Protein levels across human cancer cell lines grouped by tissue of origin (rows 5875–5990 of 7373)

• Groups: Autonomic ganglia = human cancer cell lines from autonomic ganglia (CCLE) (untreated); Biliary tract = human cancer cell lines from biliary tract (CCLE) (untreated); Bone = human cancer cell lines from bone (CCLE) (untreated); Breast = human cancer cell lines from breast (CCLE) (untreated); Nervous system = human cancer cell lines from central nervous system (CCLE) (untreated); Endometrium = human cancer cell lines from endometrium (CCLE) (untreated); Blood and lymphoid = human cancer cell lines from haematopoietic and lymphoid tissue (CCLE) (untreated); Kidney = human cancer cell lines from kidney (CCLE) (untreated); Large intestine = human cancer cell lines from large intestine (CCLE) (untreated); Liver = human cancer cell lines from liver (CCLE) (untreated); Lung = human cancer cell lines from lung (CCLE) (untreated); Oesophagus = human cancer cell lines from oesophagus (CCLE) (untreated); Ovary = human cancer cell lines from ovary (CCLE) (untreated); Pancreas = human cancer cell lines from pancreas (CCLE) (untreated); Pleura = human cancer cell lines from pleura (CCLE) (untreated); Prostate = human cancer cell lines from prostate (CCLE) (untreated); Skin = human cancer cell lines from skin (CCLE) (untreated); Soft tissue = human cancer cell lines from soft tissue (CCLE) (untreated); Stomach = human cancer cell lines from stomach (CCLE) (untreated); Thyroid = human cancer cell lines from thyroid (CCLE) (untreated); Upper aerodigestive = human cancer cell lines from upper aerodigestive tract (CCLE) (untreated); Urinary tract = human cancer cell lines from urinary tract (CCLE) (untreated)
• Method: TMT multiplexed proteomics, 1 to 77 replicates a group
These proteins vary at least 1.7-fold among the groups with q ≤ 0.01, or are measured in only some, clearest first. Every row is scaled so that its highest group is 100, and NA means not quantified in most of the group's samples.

| symbol | Autonomic ganglia | Biliary tract | Bone | Breast | Nervous system | Endometrium | Blood and lymphoid | Kidney | Large intestine | Liver | Lung | Oesophagus | Ovary | Pancreas | Pleura | Prostate | Skin | Soft tissue | Stomach | Thyroid | Upper aerodigestive | Urinary tract |
| --- | --- | --- | --- | --- | --- | --- | --- | --- | --- | --- | --- | --- | --- | --- | --- | --- | --- | --- | --- | --- | --- | --- |
| CEP250 | 45 | 60 | 61 | 46 | 58 | 53 | 75 | 55 | 48 | 61 | 54 | 55 | 47 | 43 | 100 | 56 | 53 | 53 | 51 | 66 | 49 | 58 |
| ERP44 | 65 | 52 | 64 | 62 | 76 | 69 | 57 | 50 | 78 | 68 | 59 | 82 | 65 | 73 | 38 | 73 | 71 | 58 | 68 | 80 | 100 | 85 |
| RAB39A | NA | NA | NA | NA | NA | NA | NA | NA | NA | NA | NA | 84 | NA | NA | 29 | NA | NA | NA | 100 | NA | NA | NA |
| POP1 | 29 | 58 | 40 | 50 | 48 | 48 | 46 | 68 | 54 | 47 | 51 | 52 | 51 | 57 | 100 | 45 | 63 | 50 | 58 | 75 | 78 | 58 |
| MCM8 | 40 | 58 | 66 | 42 | 36 | 59 | 47 | 38 | 47 | 45 | 51 | 66 | 50 | 47 | 38 | 48 | 42 | 49 | 41 | 100 | 39 | 51 |
| EMC4 | 71 | 67 | 64 | 81 | 91 | 54 | 51 | 60 | 56 | 59 | 69 | 69 | 70 | 62 | 68 | 67 | 71 | 60 | 65 | 100 | 72 | 70 |
| B4GALT7 | 63 | 69 | 49 | 73 | 98 | 72 | 60 | 100 | 64 | 67 | 74 | 66 | 93 | 69 | 84 | 66 | 77 | 85 | 70 | 96 | 91 | 74 |
| LGALS8 | 39 | 69 | 74 | 68 | 92 | 56 | 36 | 71 | 57 | 74 | 58 | 100 | 53 | 73 | 52 | 46 | 53 | 52 | 62 | 54 | 93 | 68 |
| CHMP2B | 71 | 42 | 55 | 73 | 57 | 58 | 76 | 74 | 77 | 51 | 62 | 45 | 46 | 76 | 100 | 98 | 83 | 85 | 64 | 64 | 45 | 71 |
| FAM98A | 74 | 39 | 62 | 58 | 77 | 57 | 53 | 68 | 61 | 55 | 63 | 54 | 57 | 59 | 100 | 62 | 66 | 64 | 62 | 100 | 59 | 64 |
| POLDIP2 | 63 | 100 | 82 | 69 | 78 | 92 | 57 | 65 | 68 | 92 | 83 | 88 | 70 | 72 | 77 | 70 | 71 | 84 | 69 | 71 | 76 | 66 |
| TPK1 | 34 | NA | 32 | NA | 60 | 41 | 100 | NA | NA | NA | NA | NA | NA | NA | 58 | NA | NA | 34 | NA | 47 | NA | NA |
| RBMX2 | 80 | 36 | 100 | 67 | 58 | 81 | 79 | 54 | 70 | 71 | 81 | 79 | 72 | 69 | 53 | 80 | 59 | 60 | 70 | 55 | 88 | 83 |
| UBQLN1 | 63 | 36 | 58 | 56 | 50 | 56 | 100 | 58 | 63 | 57 | 61 | 58 | 54 | 56 | 55 | 62 | 60 | 49 | 63 | 50 | 57 | 60 |
| SMG8 | 68 | 46 | 62 | 70 | 76 | 53 | 73 | 84 | 62 | 66 | 68 | 53 | 64 | 60 | 82 | 47 | 77 | 66 | 59 | 100 | 59 | 60 |
| PRXL2C | NA | 48 | 51 | NA | NA | NA | NA | NA | NA | NA | NA | NA | 37 | NA | 100 | NA | NA | NA | NA | 52 | NA | NA |
| ACOX3 | NA | 73 | 34 | 78 | 66 | 40 | 38 | 86 | 46 | 48 | 50 | 46 | 47 | 51 | 100 | 43 | 46 | 66 | 53 | 92 | 50 | 43 |
| RPS18 | 48 | 80 | 49 | 69 | 68 | 42 | 68 | 77 | 72 | 65 | 62 | 57 | 70 | 65 | 89 | 54 | 67 | 74 | 79 | 100 | 76 | 55 |
| PCSK1N | NA | NA | 90 | NA | NA | NA | NA | NA | NA | NA | NA | NA | 54 | NA | 58 | NA | NA | NA | NA | 100 | NA | NA |
| BOP1 | 54 | 89 | 81 | 60 | 55 | 77 | 54 | 57 | 67 | 74 | 68 | 81 | 73 | 62 | 100 | 58 | 75 | 71 | 64 | 63 | 96 | 71 |
| FGF1 | NA | NA | NA | NA | NA | NA | NA | NA | NA | NA | NA | NA | NA | NA | 100 | NA | NA | 24 | NA | 33 | NA | NA |
| RIOK1 | 52 | 68 | 78 | 76 | 61 | 60 | 89 | 57 | 73 | 69 | 71 | 74 | 74 | 62 | 84 | 44 | 92 | 93 | 83 | 100 | 61 | 69 |
| NIPBL | 59 | 76 | 75 | 75 | 73 | 61 | 77 | 56 | 68 | 73 | 77 | 100 | 72 | 70 | 76 | 60 | 60 | 60 | 71 | 69 | 90 | 92 |
| PPP4R2 | 77 | 71 | 84 | 74 | 59 | 100 | 81 | 51 | 79 | 70 | 79 | 84 | 81 | 72 | 50 | 78 | 73 | 84 | 75 | 45 | 88 | 79 |
| GTF2H4 | 48 | 73 | 53 | 58 | 62 | 57 | 47 | 69 | 56 | 72 | 60 | 63 | 57 | 74 | 61 | 49 | 62 | 70 | 56 | 100 | 79 | 67 |
| PPM1G | 87 | 88 | 65 | 58 | 62 | 79 | 100 | 61 | 75 | 60 | 84 | 62 | 66 | 67 | 94 | 60 | 68 | 63 | 61 | 38 | 51 | 66 |
| SLC9A8 | NA | NA | 28 | 57 | 58 | 29 | NA | 48 | NA | NA | 33 | 47 | 43 | NA | 75 | 26 | 40 | NA | 40 | 100 | NA | NA |
| SLF2 | NA | 60 | 29 | NA | 39 | 40 | 35 | NA | 34 | 43 | NA | NA | 53 | 51 | 42 | 28 | NA | 100 | 27 | 26 | 51 | 40 |
| KDM5B | 53 | 100 | 56 | 61 | 41 | 46 | 48 | 33 | 37 | 54 | 52 | 53 | 42 | 49 | 31 | 53 | 49 | 61 | 47 | 44 | 56 | 55 |
| RPL19 | 30 | 68 | 41 | 61 | 66 | 46 | 73 | 82 | 64 | 58 | 59 | 54 | 61 | 64 | 66 | 66 | 71 | 67 | 76 | 100 | 74 | 53 |
| ATP5PD | 60 | 75 | 62 | 50 | 45 | 63 | 75 | 40 | 62 | 49 | 55 | 61 | 59 | 58 | 42 | 100 | 55 | 49 | 53 | 34 | 55 | 60 |
| TRAF6 | 71 | 42 | 82 | 70 | 56 | 53 | 100 | 71 | 73 | 63 | 62 | 83 | 64 | 61 | 71 | 45 | 68 | 57 | 73 | 84 | 69 | 80 |
| NMD3 | 58 | 63 | 46 | 75 | 66 | 60 | 86 | 100 | 84 | 64 | 61 | 64 | 81 | 69 | 93 | 65 | 96 | 77 | 82 | 96 | 71 | 80 |
| BTAF1 | 52 | 100 | 49 | 59 | 73 | 64 | 94 | 75 | 65 | 70 | 69 | 58 | 69 | 63 | 64 | 60 | 79 | 59 | 68 | 55 | 73 | 59 |
| CHD3 | 37 | 100 | 82 | 51 | 51 | 53 | 44 | 44 | 43 | 51 | 50 | 55 | 56 | 45 | 45 | 52 | 47 | 58 | 53 | 64 | 55 | 53 |
| DPAGT1 | 45 | 69 | 52 | 79 | 77 | 42 | 44 | 65 | 62 | 69 | 64 | 58 | 64 | 73 | 61 | 69 | 59 | 49 | 90 | 100 | 63 | 63 |
| REPS1 | 73 | 80 | 94 | 80 | 64 | 98 | 98 | 77 | 88 | 80 | 79 | 100 | 76 | 57 | 59 | 87 | 71 | 83 | 78 | 74 | 65 | 73 |
| ALKBH7 | 68 | 52 | 45 | 61 | 59 | 100 | 53 | 49 | 50 | 66 | 54 | 54 | 54 | 52 | 30 | 86 | 55 | 64 | 41 | 41 | 48 | 50 |
| CCDC82 | 34 | 75 | 95 | 67 | 72 | 91 | 83 | 74 | 81 | 88 | 79 | 84 | 94 | 88 | 85 | 47 | 70 | 73 | 91 | 93 | 79 | 100 |
| LAS1L | 44 | 98 | 82 | 65 | 72 | 87 | 67 | 58 | 66 | 88 | 75 | 88 | 83 | 61 | 100 | 60 | 69 | 76 | 74 | 91 | 84 | 65 |
| GRAMD4 | 42 | NA | 56 | 69 | 53 | 49 | 69 | 62 | 68 | 55 | 51 | 38 | 54 | 60 | 58 | 49 | 100 | 50 | 72 | 52 | 67 | 47 |
| CIAO2B | 84 | 54 | 46 | 49 | 55 | 54 | 100 | 75 | 58 | 58 | 59 | 48 | 53 | 53 | 53 | 68 | 70 | 61 | 49 | 37 | 47 | 49 |
| CMTR2 | NA | NA | 49 | 66 | 71 | 82 | 67 | 74 | 83 | 51 | 76 | 65 | 55 | 93 | 100 | 43 | 60 | 65 | 100 | 83 | 63 | 84 |
| VMA12 | 74 | 72 | 53 | 84 | 100 | 64 | 61 | 66 | 56 | 74 | 68 | 60 | 65 | 75 | 75 | 65 | 93 | 62 | 55 | 49 | 97 | 82 |
| ZDHHC5 | 74 | 44 | 59 | 73 | 60 | 66 | 60 | 67 | 70 | 71 | 68 | 93 | 76 | 86 | 65 | 68 | 57 | 56 | 79 | 54 | 100 | 72 |
| ADAT3 | 68 | 44 | 49 | 69 | 49 | 57 | 100 | 56 | 64 | 66 | 70 | 59 | 67 | 49 | 49 | 78 | 69 | 65 | 61 | 45 | 59 | 69 |
| TMEM160 | 31 | NA | 51 | 66 | 49 | 51 | 45 | 55 | 46 | 62 | 51 | 42 | 57 | 47 | 47 | 41 | 47 | 59 | 52 | 100 | 65 | 56 |
| LOXL4 | 47 | 65 | 64 | 65 | 69 | 45 | 47 | 64 | 66 | 75 | 60 | 66 | 49 | 80 | 70 | 70 | 75 | 78 | 53 | 42 | 100 | 59 |
| GABARAPL1 | 97 | 29 | 71 | 67 | 100 | 57 | 69 | 67 | 69 | 48 | 75 | 47 | 58 | 61 | 82 | 79 | 72 | 76 | 60 | 48 | 61 | 69 |
| NABP2 | 96 | 51 | 100 | 60 | 65 | 70 | 69 | 56 | 65 | 60 | 73 | 91 | 76 | 74 | 38 | 89 | 67 | 62 | 63 | 46 | 90 | 69 |
| EIF2B2 | 46 | 44 | 56 | 58 | 57 | 44 | 65 | 58 | 56 | 51 | 57 | 44 | 51 | 47 | 49 | 41 | 61 | 59 | 52 | 100 | 40 | 47 |
| RUSF1 | 64 | 100 | 47 | 74 | 88 | 53 | 45 | 67 | 60 | 55 | 63 | 61 | 77 | 65 | 66 | 74 | 74 | 50 | 81 | 96 | 67 | 50 |
| PUS7L | NA | 54 | 38 | 46 | 47 | 37 | 71 | 49 | 55 | 61 | 50 | 48 | 45 | 48 | 100 | 35 | 47 | 49 | 64 | NA | 47 | 49 |
| GXYLT1 | 47 | NA | 100 | 56 | 74 | 80 | 53 | 65 | 67 | 84 | 74 | 50 | 83 | 64 | 98 | 58 | 59 | 82 | 55 | 60 | 53 | 68 |
| SLC25A52 | NA | 56 | 40 | 47 | 57 | 34 | 46 | 38 | 42 | 37 | 42 | 31 | 36 | 50 | 100 | 48 | 49 | 46 | 41 | 66 | 47 | 42 |
| NFKBIL1 | 94 | 93 | 100 | 74 | 55 | 96 | 65 | 60 | 64 | 79 | 70 | 83 | 69 | 69 | 41 | 73 | 52 | 47 | 71 | 43 | 81 | 68 |
| ECT2 | 38 | 100 | 57 | 60 | 54 | 76 | 42 | 70 | 63 | 57 | 56 | 70 | 67 | 53 | 41 | 52 | 45 | 55 | 58 | 48 | 59 | 67 |
| ALDH9A1 | 62 | 86 | 78 | 65 | 45 | 72 | 50 | 49 | 68 | 49 | 55 | 43 | 51 | 58 | 50 | 100 | 59 | 63 | 51 | 54 | 42 | 42 |
| ZC3H6 | 93 | 45 | 100 | 40 | 54 | 50 | 64 | 48 | 57 | 33 | 51 | 39 | 40 | 51 | 45 | 71 | 55 | 38 | 57 | 31 | 46 | 45 |
| SPDL1 | 100 | 36 | 58 | 40 | 60 | 68 | 36 | 53 | 29 | 50 | 43 | 47 | 56 | 31 | 30 | 41 | 38 | 41 | 33 | 39 | 32 | 36 |
| MAIP1 | 64 | 100 | 48 | 56 | 52 | 68 | 44 | 56 | 69 | 69 | 65 | 55 | 57 | 62 | 73 | 54 | 58 | 58 | 58 | 55 | 68 | 58 |
| MTRF1L | 70 | NA | 73 | 52 | 61 | 85 | 43 | 65 | 80 | 76 | 67 | 69 | 64 | 71 | 67 | 62 | 80 | 100 | 60 | 64 | 79 | 63 |
| RRP7A | 100 | 62 | 57 | 52 | 55 | 83 | 54 | 58 | 62 | 64 | 61 | 65 | 67 | 58 | 81 | 62 | 68 | 72 | 55 | 47 | 69 | 50 |
| SNRNP48 | 71 | 68 | 100 | 65 | 63 | 80 | 87 | 53 | 66 | 58 | 72 | 85 | 68 | 59 | 46 | 65 | 61 | 65 | 69 | 34 | 67 | 76 |
| MARS2 | 49 | 100 | 49 | 52 | 38 | 60 | 68 | 56 | 75 | 61 | 66 | 65 | 66 | 63 | 45 | 58 | 64 | 51 | 58 | 38 | 55 | 49 |
| SLC39A3 | NA | NA | 39 | NA | NA | 45 | NA | NA | NA | 63 | NA | NA | NA | NA | 100 | NA | NA | NA | NA | 63 | NA | NA |
| CCDC126 | 100 | 96 | 30 | NA | 67 | 48 | 26 | NA | NA | NA | 50 | 50 | 39 | 36 | 44 | NA | NA | 39 | 53 | 31 | 48 | NA |
| RAB21 | 58 | 98 | 75 | 57 | 66 | 68 | 48 | 73 | 57 | 67 | 62 | 74 | 69 | 72 | 70 | 68 | 59 | 61 | 63 | 67 | 100 | 59 |
| PHKB | 39 | 58 | 46 | 75 | 60 | 41 | 62 | 100 | 68 | 64 | 65 | 59 | 57 | 56 | 68 | 64 | 54 | 68 | 55 | 69 | 56 | 47 |
| DPYSL5 | 64 | 56 | 96 | 61 | 55 | 57 | 51 | 57 | 60 | 67 | 60 | 62 | 58 | 58 | 38 | 100 | 54 | 57 | 55 | 90 | 65 | 65 |
| ADARB1 | NA | 57 | 29 | 36 | 34 | 35 | 41 | 26 | 37 | 33 | 30 | 27 | 38 | 30 | 86 | 47 | 42 | 32 | 38 | 100 | 33 | 46 |
| CEP83 | 95 | 93 | 90 | 68 | 61 | 76 | 100 | 57 | 85 | 68 | 74 | 75 | 79 | 69 | 55 | 75 | NA | 73 | 63 | 40 | 79 | 72 |
| AP5M1 | 57 | 62 | 66 | 82 | 75 | 66 | 100 | 59 | 82 | 65 | 74 | 66 | 59 | 67 | 72 | 71 | 87 | 76 | 82 | 65 | 77 | 77 |
| OCIAD1 | 79 | 44 | 73 | 58 | 66 | 63 | 52 | 54 | 61 | 59 | 73 | 65 | 62 | 83 | 51 | 100 | 68 | 82 | 63 | 38 | 75 | 99 |
| COG6 | 44 | 51 | 53 | 77 | 68 | 53 | 60 | 96 | 79 | 62 | 62 | 55 | 56 | 63 | 100 | 62 | 73 | 66 | 79 | 93 | 72 | 65 |
| TFDP1 | 100 | NA | 94 | 66 | 44 | 59 | 85 | 54 | 75 | 63 | 63 | 76 | 62 | 61 | 73 | 72 | 63 | 78 | 72 | 39 | 88 | 74 |
| MRPS10 | 44 | 100 | 56 | 50 | 40 | 47 | 39 | 37 | 50 | 52 | 53 | 57 | 51 | 52 | 52 | 43 | 47 | 45 | 47 | 53 | 55 | 47 |
| HAX1 | 51 | 58 | 100 | 53 | 59 | 65 | 54 | 40 | 52 | 56 | 64 | 67 | 63 | 60 | 42 | 100 | 55 | 45 | 56 | 32 | 63 | 52 |
| FOXP4 | 96 | 83 | 100 | 86 | 62 | 67 | 84 | 57 | 68 | 85 | 57 | 76 | 61 | 62 | 51 | 84 | 48 | 65 | 79 | 50 | 60 | 62 |
| ERC1 | 92 | 67 | 92 | 71 | 78 | 95 | 57 | 96 | 61 | 69 | 73 | 86 | 100 | 56 | 97 | 71 | 77 | 86 | 51 | 79 | 70 | 73 |
| RLIG1 | 60 | 52 | 55 | 53 | 50 | 64 | 87 | 90 | 71 | 59 | 63 | 51 | 42 | 49 | 100 | 79 | 64 | 63 | 61 | 51 | 53 | 47 |
| CCDC90B | 65 | 72 | 100 | 60 | 65 | 64 | 39 | 57 | 67 | 55 | 69 | 62 | 72 | 77 | 60 | 59 | 52 | 70 | 63 | 72 | 55 | 75 |
| MTIF3 | 86 | 52 | 67 | 74 | 44 | 58 | 82 | 50 | 100 | 60 | 66 | 57 | 62 | 68 | 55 | 81 | 70 | 56 | 63 | 55 | 90 | 78 |
| OTUD7A | 100 | NA | 61 | 81 | 74 | 83 | 43 | 69 | 61 | 64 | 65 | 56 | 61 | 62 | 73 | 87 | 100 | 74 | 71 | 75 | 53 | 67 |
| ZNF280D | 53 | 40 | 100 | 37 | 38 | 57 | 49 | 33 | 59 | 39 | 47 | 53 | 54 | 43 | 49 | 45 | 42 | 43 | 41 | 41 | 45 | 47 |
| SACM1L | 32 | 60 | 54 | 64 | 95 | 54 | 49 | 52 | 65 | 65 | 58 | 55 | 62 | 61 | 74 | 75 | 78 | 58 | 67 | 100 | 63 | 58 |
| NELFA | 98 | 55 | 87 | 78 | 59 | 71 | 100 | 71 | 84 | 75 | 77 | 78 | 77 | 85 | 66 | 57 | 66 | 72 | 71 | 72 | 75 | 87 |
| PSMD3 | 51 | 60 | 38 | 60 | 78 | 56 | 59 | 67 | 62 | 65 | 66 | 59 | 67 | 59 | 99 | 51 | 67 | 70 | 71 | 100 | 60 | 59 |
| CSNK1E | 77 | 81 | 55 | 73 | 82 | 62 | 47 | 62 | 67 | 67 | 66 | 82 | 70 | 77 | 77 | 58 | 78 | 86 | 68 | 98 | 100 | 79 |
| UBE3B | NA | NA | 35 | 73 | 85 | 60 | 65 | 100 | 74 | NA | 63 | 46 | 56 | 77 | 66 | NA | 53 | 58 | 51 | NA | NA | NA |
| STX6 | 81 | 98 | 84 | 82 | 86 | 79 | 58 | 80 | 69 | 72 | 75 | 88 | 71 | 87 | 55 | 80 | 84 | 67 | 84 | 45 | 100 | 82 |
| ITSN1 | 66 | 67 | 87 | 62 | 72 | 72 | 50 | 93 | 56 | 70 | 64 | 55 | 86 | 72 | 94 | 90 | 56 | 73 | 62 | 100 | 49 | 75 |
| GOSR1 | 45 | 100 | 54 | 67 | 71 | 63 | 44 | 67 | 62 | 59 | 60 | 61 | 45 | 69 | 39 | 71 | 49 | 61 | 63 | 52 | 72 | 66 |
| SYNCRIP | 100 | 40 | 96 | 68 | 64 | 78 | 91 | 62 | 68 | 65 | 70 | 78 | 69 | 63 | 64 | 66 | 56 | 76 | 69 | 88 | 80 | 72 |
| GEN1 | 80 | NA | 59 | NA | NA | NA | 100 | NA | 76 | NA | NA | 77 | 56 | NA | NA | NA | 68 | 47 | 94 | 53 | NA | NA |
| UBE4B | 26 | 57 | 65 | 58 | 70 | 58 | 61 | 72 | 57 | 73 | 61 | 61 | 61 | 57 | 81 | 63 | 78 | 85 | 58 | 100 | 63 | 76 |
| HSPH1 | 80 | 52 | 84 | 53 | 46 | 48 | 68 | 56 | 52 | 46 | 49 | 78 | 65 | 49 | 100 | 46 | 66 | 74 | 66 | 51 | 61 | 56 |
| RPA1 | 33 | 100 | 62 | 60 | 55 | 68 | 71 | 51 | 64 | 59 | 68 | 55 | 58 | 48 | 49 | 64 | 59 | 82 | 68 | 73 | 45 | 66 |
| BDH2 | 71 | NA | 66 | 43 | 48 | 66 | 50 | 74 | 46 | 49 | 50 | 30 | 47 | 30 | 57 | 41 | 66 | 100 | 36 | 48 | 27 | 42 |
| HAUS3 | 68 | NA | 69 | 62 | 61 | 67 | 100 | 78 | 70 | 59 | 66 | 71 | 59 | 53 | 61 | 50 | 71 | 78 | 68 | 79 | 50 | 70 |
| SDF2L1 | 74 | 35 | 56 | 68 | 67 | 100 | 88 | 39 | 61 | 67 | 60 | 67 | 60 | 57 | 39 | 74 | 87 | 58 | 69 | 33 | 73 | 84 |
| COL19A1 | 100 | NA | NA | NA | NA | NA | NA | 28 | NA | NA | NA | NA | NA | NA | NA | NA | 90 | 65 | NA | NA | NA | NA |
| AK3 | 38 | 57 | 100 | 44 | 54 | 53 | 49 | 29 | 61 | 62 | 60 | 43 | 56 | 58 | 86 | 55 | 49 | 47 | 62 | 41 | 68 | 50 |
| RELCH | 34 | 56 | 51 | 64 | 70 | 60 | 54 | 75 | 80 | 63 | 67 | 49 | 56 | 57 | 90 | 76 | 77 | 63 | 72 | 100 | 53 | 53 |
| MORC2 | 61 | 88 | 100 | 85 | 64 | 92 | 58 | 81 | 69 | 94 | 74 | 89 | 73 | 82 | 49 | 67 | 53 | 73 | 78 | 76 | 82 | 77 |
| NOC2L | 54 | 93 | 59 | 47 | 58 | 59 | 43 | 49 | 52 | 68 | 59 | 57 | 64 | 56 | 100 | 49 | 61 | 70 | 58 | 57 | 66 | 50 |
| UCKL1 | 69 | 62 | 68 | 79 | 89 | 59 | 100 | 90 | 87 | 81 | 72 | 51 | 66 | 76 | 84 | 74 | 98 | 71 | 90 | 92 | 66 | 75 |
| MALT1 | 45 | 36 | 43 | 61 | 76 | 65 | 83 | 100 | 68 | 64 | 60 | 45 | 44 | 46 | 58 | 65 | 61 | 57 | 67 | 86 | 46 | 51 |
| GALNS | 34 | 46 | 74 | 54 | 100 | 49 | 43 | 67 | 47 | 67 | 59 | 53 | 53 | 68 | 60 | 35 | 66 | 62 | 54 | 70 | 48 | 54 |
| NUP43 | 75 | 61 | 90 | 69 | 63 | 100 | 95 | 63 | 71 | 78 | 78 | 79 | 68 | 75 | 49 | 81 | 64 | 68 | 65 | 58 | 88 | 71 |
| NUP35 | 89 | 62 | 100 | 53 | 49 | 78 | 65 | 52 | 58 | 67 | 60 | 75 | 60 | 64 | 42 | 77 | 56 | 61 | 59 | 39 | 78 | 65 |
| Q9H552 | NA | 100 | NA | NA | NA | 29 | NA | NA | NA | NA | NA | NA | NA | NA | 54 | NA | NA | NA | NA | NA | NA | NA |
| MAD1L1 | 89 | 56 | 100 | 65 | 74 | 90 | 72 | 57 | 64 | 73 | 75 | 82 | 72 | 68 | 45 | 72 | 69 | 68 | 60 | 60 | 76 | 79 |
| ETV3 | 100 | NA | 53 | 50 | 34 | 40 | 56 | 42 | 60 | 46 | 46 | 52 | 42 | 66 | 37 | 48 | 62 | 53 | 59 | 29 | 60 | 54 |
| TPP1 | 66 | 47 | 49 | 56 | 85 | 60 | 64 | 61 | 81 | 85 | 55 | 54 | 50 | 77 | 66 | 81 | 100 | 49 | 53 | 58 | 64 | 78 |
| ACSS2 | 49 | 86 | 38 | 78 | 58 | 42 | 59 | 60 | 82 | 69 | 57 | 40 | 56 | 77 | 95 | 67 | 72 | 43 | 67 | 100 | 55 | 45 |